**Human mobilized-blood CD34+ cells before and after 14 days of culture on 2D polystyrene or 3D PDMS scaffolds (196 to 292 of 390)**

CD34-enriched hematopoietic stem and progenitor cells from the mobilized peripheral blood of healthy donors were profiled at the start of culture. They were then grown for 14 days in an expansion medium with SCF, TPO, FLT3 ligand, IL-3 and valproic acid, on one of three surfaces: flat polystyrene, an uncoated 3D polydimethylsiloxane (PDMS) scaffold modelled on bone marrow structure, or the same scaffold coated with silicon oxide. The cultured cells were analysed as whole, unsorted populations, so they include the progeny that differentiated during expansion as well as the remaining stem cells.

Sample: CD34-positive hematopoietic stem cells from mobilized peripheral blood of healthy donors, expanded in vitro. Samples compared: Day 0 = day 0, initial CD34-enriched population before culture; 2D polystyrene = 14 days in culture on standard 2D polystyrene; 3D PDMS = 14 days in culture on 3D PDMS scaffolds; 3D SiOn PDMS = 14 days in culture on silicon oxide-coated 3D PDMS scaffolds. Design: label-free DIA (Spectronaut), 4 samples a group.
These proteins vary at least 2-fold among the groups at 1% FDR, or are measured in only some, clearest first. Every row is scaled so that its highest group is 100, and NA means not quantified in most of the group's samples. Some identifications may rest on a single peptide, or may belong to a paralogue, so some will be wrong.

{"gene": "ITGB2", "description": "Integrin beta-2", "Day 0": 31, "2D polystyrene": 74, "3D PDMS": 93, "3D SiOn PDMS": 100}
{"gene": "MYDGF", "description": "Myeloid-derived growth factor", "Day 0": 35, "2D polystyrene": 94, "3D PDMS": 100, "3D SiOn PDMS": 93}
{"gene": "GNPDA1", "description": "Glucosamine-6-phosphate deaminase 1", "Day 0": 40, "2D polystyrene": 93, "3D PDMS": 97, "3D SiOn PDMS": 100}
{"gene": "CFH", "description": "Complement factor H", "Day 0": 35, "2D polystyrene": 100, "3D PDMS": 83, "3D SiOn PDMS": 85}
{"gene": "MAN2B1", "description": "Lysosomal alpha-mannosidase", "Day 0": 35, "2D polystyrene": 100, "3D PDMS": 98, "3D SiOn PDMS": 93}
{"gene": "ARID1B", "description": "AT-rich interactive domain-containing protein 1B", "Day 0": 100, "2D polystyrene": 40, "3D PDMS": 37, "3D SiOn PDMS": 42}
{"gene": "PLBD2", "description": "Putative phospholipase B-like 2", "Day 0": 42, "2D polystyrene": 84, "3D PDMS": 92, "3D SiOn PDMS": 100}
{"gene": "SLC16A3", "description": "Monocarboxylate transporter 4", "Day 0": 31, "2D polystyrene": 82, "3D PDMS": 91, "3D SiOn PDMS": 100}
{"gene": "PIP4P2", "description": "Type 2 phosphatidylinositol 4,5-bisphosphate 4-phosphatase", "Day 0": 43, "2D polystyrene": 95, "3D PDMS": 100, "3D SiOn PDMS": 94}
{"gene": "VPS72", "description": "Vacuolar protein sorting-associated protein 72 homolog", "Day 0": 100, "2D polystyrene": 48, "3D PDMS": 41, "3D SiOn PDMS": 59}
{"gene": "FN3K", "description": "Fructosamine-3-kinase", "Day 0": 37, "2D polystyrene": 100, "3D PDMS": 93, "3D SiOn PDMS": 96}
{"gene": "CRELD2", "description": "Protein disulfide isomerase CRELD2", "Day 0": 32, "2D polystyrene": 94, "3D PDMS": 100, "3D SiOn PDMS": 88}
{"gene": "PHC2", "description": "Polyhomeotic-like protein 2", "Day 0": 100, "2D polystyrene": 37, "3D PDMS": 39, "3D SiOn PDMS": 37}
{"gene": "GPX7", "description": "Glutathione peroxidase 7", "Day 0": 100, "2D polystyrene": 44, "3D PDMS": 34, "3D SiOn PDMS": 33}
{"gene": "SARM1", "description": "NAD(+) hydrolase SARM1", "Day 0": 100, "2D polystyrene": 32, "3D PDMS": 42, "3D SiOn PDMS": 37}
{"gene": "NME4", "description": "Nucleoside diphosphate kinase, mitochondrial", "Day 0": 100, "2D polystyrene": 39, "3D PDMS": 38, "3D SiOn PDMS": 41}
{"gene": "CTSD", "description": "Cathepsin D", "Day 0": 39, "2D polystyrene": 93, "3D PDMS": 100, "3D SiOn PDMS": 77}
{"gene": "RNASEH2B", "description": "Ribonuclease H2 subunit B", "Day 0": 100, "2D polystyrene": 48, "3D PDMS": 44, "3D SiOn PDMS": 41}
{"gene": "RRP1B", "description": "Ribosomal RNA processing protein 1 homolog B", "Day 0": 100, "2D polystyrene": 46, "3D PDMS": 52, "3D SiOn PDMS": 52}
{"gene": "MSI2", "description": "RNA-binding protein Musashi homolog 2", "Day 0": 100, "2D polystyrene": 43, "3D PDMS": 42, "3D SiOn PDMS": 41}
{"gene": "CCDC86", "description": "Coiled-coil domain-containing protein 86", "Day 0": 100, "2D polystyrene": 52, "3D PDMS": 41, "3D SiOn PDMS": 48}
{"gene": "MGA", "description": "MAX gene-associated protein", "Day 0": 100, "2D polystyrene": 44, "3D PDMS": 42, "3D SiOn PDMS": 45}
{"gene": "SCAMP4", "description": "Secretory carrier-associated membrane protein 4", "Day 0": 41, "2D polystyrene": 100, "3D PDMS": 95, "3D SiOn PDMS": 88}
{"gene": "MORF4L2", "description": "Mortality factor 4-like protein 2", "Day 0": 100, "2D polystyrene": 57, "3D PDMS": 41, "3D SiOn PDMS": 46}
{"gene": "ZNF22", "description": "Zinc finger protein 22", "Day 0": 100, "2D polystyrene": 42, "3D PDMS": 38, "3D SiOn PDMS": 40}
{"gene": "VAT1", "description": "Synaptic vesicle membrane protein VAT-1 homolog", "Day 0": 39, "2D polystyrene": 92, "3D PDMS": 100, "3D SiOn PDMS": 97}
{"gene": "ERAL1", "description": "GTPase Era, mitochondrial", "Day 0": 100, "2D polystyrene": 47, "3D PDMS": 48, "3D SiOn PDMS": 35}
{"gene": "PTPN9", "description": "Tyrosine-protein phosphatase non-receptor type 9", "Day 0": 43, "2D polystyrene": 91, "3D PDMS": 97, "3D SiOn PDMS": 100}
{"gene": "ERO1A", "description": "ERO1-like protein alpha", "Day 0": 34, "2D polystyrene": 83, "3D PDMS": 92, "3D SiOn PDMS": 100}
{"gene": "TMED1", "description": "Transmembrane emp24 domain-containing protein 1", "Day 0": 100, "2D polystyrene": 83, "3D PDMS": 48, "3D SiOn PDMS": 38}
{"gene": "STAP1", "description": "Signal-transducing adaptor protein 1", "Day 0": 33, "2D polystyrene": 100, "3D PDMS": 88, "3D SiOn PDMS": 90}
{"gene": "ASL", "description": "Argininosuccinate lyase", "Day 0": 42, "2D polystyrene": 100, "3D PDMS": 99, "3D SiOn PDMS": 88}
{"gene": "FNBP1L", "description": "Formin-binding protein 1-like", "Day 0": 43, "2D polystyrene": 73, "3D PDMS": 100, "3D SiOn PDMS": 96}
{"gene": "HMGA1", "description": "High mobility group protein HMG-I/HMG-Y", "Day 0": 100, "2D polystyrene": 40, "3D PDMS": 39, "3D SiOn PDMS": 37}
{"gene": "LPCAT2", "description": "Lysophosphatidylcholine acyltransferase 2", "Day 0": 36, "2D polystyrene": 86, "3D PDMS": 91, "3D SiOn PDMS": 100}
{"gene": "RBFOX3/RBFOX2/RBFOX1", "description": "RNA binding protein fox-1 homolog 3", "Day 0": 100, "2D polystyrene": 57, "3D PDMS": 41, "3D SiOn PDMS": 52}
{"gene": "RRS1", "description": "Ribosome biogenesis regulatory protein homolog", "Day 0": 100, "2D polystyrene": 59, "3D PDMS": 45, "3D SiOn PDMS": 51}
{"gene": "TFPT", "description": "TCF3 fusion partner", "Day 0": 100, "2D polystyrene": 45, "3D PDMS": 37, "3D SiOn PDMS": 41}
{"gene": "UHRF1", "description": "E3 ubiquitin-protein ligase UHRF1", "Day 0": 100, "2D polystyrene": 60, "3D PDMS": 36, "3D SiOn PDMS": 40}
{"gene": "NSDHL", "description": "Sterol-4-alpha-carboxylate 3-dehydrogenase, decarboxylating", "Day 0": 38, "2D polystyrene": 75, "3D PDMS": 100, "3D SiOn PDMS": 92}
{"gene": "CTSZ", "description": "Cathepsin Z", "Day 0": 38, "2D polystyrene": 97, "3D PDMS": 97, "3D SiOn PDMS": 100}
{"gene": "COQ8A", "description": "Atypical kinase COQ8A, mitochondrial", "Day 0": 100, "2D polystyrene": 38, "3D PDMS": 40, "3D SiOn PDMS": 37}
{"gene": "NUDT4", "description": "Diphosphoinositol polyphosphate phosphohydrolase 2", "Day 0": 40, "2D polystyrene": 87, "3D PDMS": 100, "3D SiOn PDMS": 100}
{"gene": "GLB1", "description": "Beta-galactosidase", "Day 0": 40, "2D polystyrene": 100, "3D PDMS": 99, "3D SiOn PDMS": 100}
{"gene": "PIK3AP1", "description": "Phosphoinositide 3-kinase adapter protein 1", "Day 0": 36, "2D polystyrene": 79, "3D PDMS": 96, "3D SiOn PDMS": 100}
{"gene": "RANBP6", "description": "Ran-binding protein 6", "Day 0": 100, "2D polystyrene": 40, "3D PDMS": 47, "3D SiOn PDMS": 44}
{"gene": "RASA1", "description": "Ras GTPase-activating protein 1", "Day 0": 41, "2D polystyrene": 77, "3D PDMS": 100, "3D SiOn PDMS": 99}
{"gene": "BTF3", "description": "Transcription factor BTF3", "Day 0": 100, "2D polystyrene": 47, "3D PDMS": 39, "3D SiOn PDMS": 40}
{"gene": "BUD23", "description": "18S rRNA (guanine-N(7))-methyltransferase", "Day 0": 100, "2D polystyrene": 62, "3D PDMS": 35, "3D SiOn PDMS": 47}
{"gene": "RRP15", "description": "RRP15-like protein", "Day 0": 100, "2D polystyrene": 48, "3D PDMS": 41, "3D SiOn PDMS": 56}
{"gene": "TGFBR2", "description": "TGF-beta receptor type-2", "Day 0": 35, "2D polystyrene": 100, "3D PDMS": 76, "3D SiOn PDMS": 64}
{"gene": "IL18", "description": "Interleukin-18", "Day 0": 37, "2D polystyrene": 56, "3D PDMS": 100, "3D SiOn PDMS": 87}
{"gene": "Q6ZSR9", "description": "Uncharacterized protein FLJ45252", "Day 0": 39, "2D polystyrene": 100, "3D PDMS": 86, "3D SiOn PDMS": 87}
{"gene": "RASSF5", "description": "Ras association domain-containing protein 5", "Day 0": 43, "2D polystyrene": 88, "3D PDMS": 100, "3D SiOn PDMS": 90}
{"gene": "P2RX4", "description": "P2X purinoceptor 4", "Day 0": 39, "2D polystyrene": 73, "3D PDMS": 100, "3D SiOn PDMS": 95}
{"gene": "CTSC", "description": "Dipeptidyl peptidase 1", "Day 0": 36, "2D polystyrene": 75, "3D PDMS": 73, "3D SiOn PDMS": 100}
{"gene": "AVEN", "description": "Cell death regulator Aven", "Day 0": 100, "2D polystyrene": 43, "3D PDMS": 50, "3D SiOn PDMS": 54}
{"gene": "PLEKHF2", "description": "Pleckstrin homology domain-containing family F member 2", "Day 0": 46, "2D polystyrene": 100, "3D PDMS": 95, "3D SiOn PDMS": 98}
{"gene": "ZNHIT6", "description": "Box C/D snoRNA protein 1", "Day 0": 100, "2D polystyrene": 46, "3D PDMS": 41, "3D SiOn PDMS": 44}
{"gene": "ADGRG3", "description": "Adhesion G protein-coupled receptor G3", "Day 0": 38, "2D polystyrene": 92, "3D PDMS": 97, "3D SiOn PDMS": 100}
{"gene": "CDK6", "description": "Cyclin-dependent kinase 6", "Day 0": 100, "2D polystyrene": 44, "3D PDMS": 45, "3D SiOn PDMS": 44}
{"gene": "MAP4K4", "description": "Mitogen-activated protein kinase kinase kinase kinase 4", "Day 0": 39, "2D polystyrene": 74, "3D PDMS": 88, "3D SiOn PDMS": 100}
{"gene": "WIPI1", "description": "WD repeat domain phosphoinositide-interacting protein 1", "Day 0": 37, "2D polystyrene": 80, "3D PDMS": 88, "3D SiOn PDMS": 100}
{"gene": "FUT11", "description": "GDP-fucose protein O-fucosyltransferase 4", "Day 0": 39, "2D polystyrene": 64, "3D PDMS": 100, "3D SiOn PDMS": 95}
{"gene": "HSPA2", "description": "Heat shock-related 70 kDa protein 2", "Day 0": 40, "2D polystyrene": 74, "3D PDMS": 100, "3D SiOn PDMS": 95}
{"gene": "RBM5", "description": "RNA-binding protein 5", "Day 0": 100, "2D polystyrene": 50, "3D PDMS": 45, "3D SiOn PDMS": 50}
{"gene": "SUMF1", "description": "Formylglycine-generating enzyme", "Day 0": 40, "2D polystyrene": 95, "3D PDMS": 100, "3D SiOn PDMS": 99}
{"gene": "HLA-DRA", "description": "HLA class II histocompatibility antigen, DR alpha chain", "Day 0": 45, "2D polystyrene": 53, "3D PDMS": 74, "3D SiOn PDMS": 100}
{"gene": "SIDT2", "description": "SID1 transmembrane family member 2", "Day 0": 42, "2D polystyrene": 80, "3D PDMS": 94, "3D SiOn PDMS": 100}
{"gene": "TGM2", "description": "Protein-glutamine gamma-glutamyltransferase 2", "Day 0": 44, "2D polystyrene": 100, "3D PDMS": 45, "3D SiOn PDMS": 40}
{"gene": "UTP14A", "description": "U3 small nucleolar RNA-associated protein 14 homolog A", "Day 0": 100, "2D polystyrene": 57, "3D PDMS": 44, "3D SiOn PDMS": 48}
{"gene": "POLDIP3", "description": "Polymerase delta-interacting protein 3", "Day 0": 100, "2D polystyrene": 81, "3D PDMS": 47, "3D SiOn PDMS": 51}
{"gene": "PIP4P1", "description": "Type 1 phosphatidylinositol 4,5-bisphosphate 4-phosphatase", "Day 0": 48, "2D polystyrene": 90, "3D PDMS": 100, "3D SiOn PDMS": 97}
{"gene": "NOL7", "description": "U3 small nucleolar RNA-associated protein NOL7", "Day 0": 100, "2D polystyrene": 45, "3D PDMS": 43, "3D SiOn PDMS": 46}
{"gene": "ATP11B", "description": "Phospholipid-transporting ATPase IF", "Day 0": 44, "2D polystyrene": 98, "3D PDMS": 100, "3D SiOn PDMS": 99}
{"gene": "NOP53", "description": "Ribosome biogenesis protein NOP53", "Day 0": 100, "2D polystyrene": 46, "3D PDMS": 41, "3D SiOn PDMS": 42}
{"gene": "JPT2", "description": "Jupiter microtubule associated homolog 2", "Day 0": 100, "2D polystyrene": 62, "3D PDMS": 41, "3D SiOn PDMS": 56}
{"gene": "MYO1F", "description": "Unconventional myosin-If", "Day 0": 46, "2D polystyrene": 100, "3D PDMS": 92, "3D SiOn PDMS": 92}
{"gene": "ZNF579", "description": "Zinc finger protein 579", "Day 0": 100, "2D polystyrene": 53, "3D PDMS": 40, "3D SiOn PDMS": 61}
{"gene": "ENG", "description": "Endoglin", "Day 0": 100, "2D polystyrene": 43, "3D PDMS": 47, "3D SiOn PDMS": 45}
{"gene": "PRRC1", "description": "Protein PRRC1", "Day 0": 45, "2D polystyrene": 100, "3D PDMS": 93, "3D SiOn PDMS": 84}
{"gene": "TCEAL2", "description": "Transcription elongation factor A protein-like 2", "Day 0": 40, "2D polystyrene": 61, "3D PDMS": 100, "3D SiOn PDMS": 47}
{"gene": "RBM28", "description": "RNA-binding protein 28", "Day 0": 100, "2D polystyrene": 54, "3D PDMS": 52, "3D SiOn PDMS": 48}
{"gene": "IL1RAP", "description": "Interleukin-1 receptor accessory protein", "Day 0": 41, "2D polystyrene": 88, "3D PDMS": 88, "3D SiOn PDMS": 100}
{"gene": "YIPF5", "description": "Protein YIPF5", "Day 0": 44, "2D polystyrene": 86, "3D PDMS": 97, "3D SiOn PDMS": 100}
{"gene": "NOP2", "description": "28S rRNA (cytosine(4447)-C(5))-methyltransferase", "Day 0": 100, "2D polystyrene": 54, "3D PDMS": 52, "3D SiOn PDMS": 50}
{"gene": "IBA57", "description": "Iron-sulfur cluster assembly factor IBA57, mitochondrial", "Day 0": 100, "2D polystyrene": 41, "3D PDMS": 47, "3D SiOn PDMS": 41}
{"gene": "RAC1", "description": "Ras-related C3 botulinum toxin substrate 1", "Day 0": 77, "2D polystyrene": 39, "3D PDMS": 100, "3D SiOn PDMS": 78}
{"gene": "SCPEP1", "description": "Retinoid-inducible serine carboxypeptidase", "Day 0": 44, "2D polystyrene": 66, "3D PDMS": 85, "3D SiOn PDMS": 100}
{"gene": "NHLRC3", "description": "NHL repeat-containing protein 3", "Day 0": 43, "2D polystyrene": 94, "3D PDMS": 100, "3D SiOn PDMS": 84}
{"gene": "PGP", "description": "Glycerol-3-phosphate phosphatase", "Day 0": 46, "2D polystyrene": 78, "3D PDMS": 100, "3D SiOn PDMS": 95}
{"gene": "BRPF1", "description": "Peregrin", "Day 0": 100, "2D polystyrene": 44, "3D PDMS": 53, "3D SiOn PDMS": 65}
{"gene": "LLPH", "description": "Protein LLP homolog", "Day 0": 100, "2D polystyrene": 42, "3D PDMS": 47, "3D SiOn PDMS": 53}
{"gene": "CUSTOS", "description": "Protein CUSTOS", "Day 0": 100, "2D polystyrene": 53, "3D PDMS": 46, "3D SiOn PDMS": 49}
{"gene": "CCDC88B", "description": "Coiled-coil domain-containing protein 88B", "Day 0": 43, "2D polystyrene": 100, "3D PDMS": 91, "3D SiOn PDMS": 90}
{"gene": "RAB8B", "description": "Ras-related protein Rab-8B", "Day 0": 49, "2D polystyrene": 93, "3D PDMS": 100, "3D SiOn PDMS": 95}
{"gene": "EP400", "description": "E1A-binding protein p400", "Day 0": 100, "2D polystyrene": 48, "3D PDMS": 43, "3D SiOn PDMS": 50}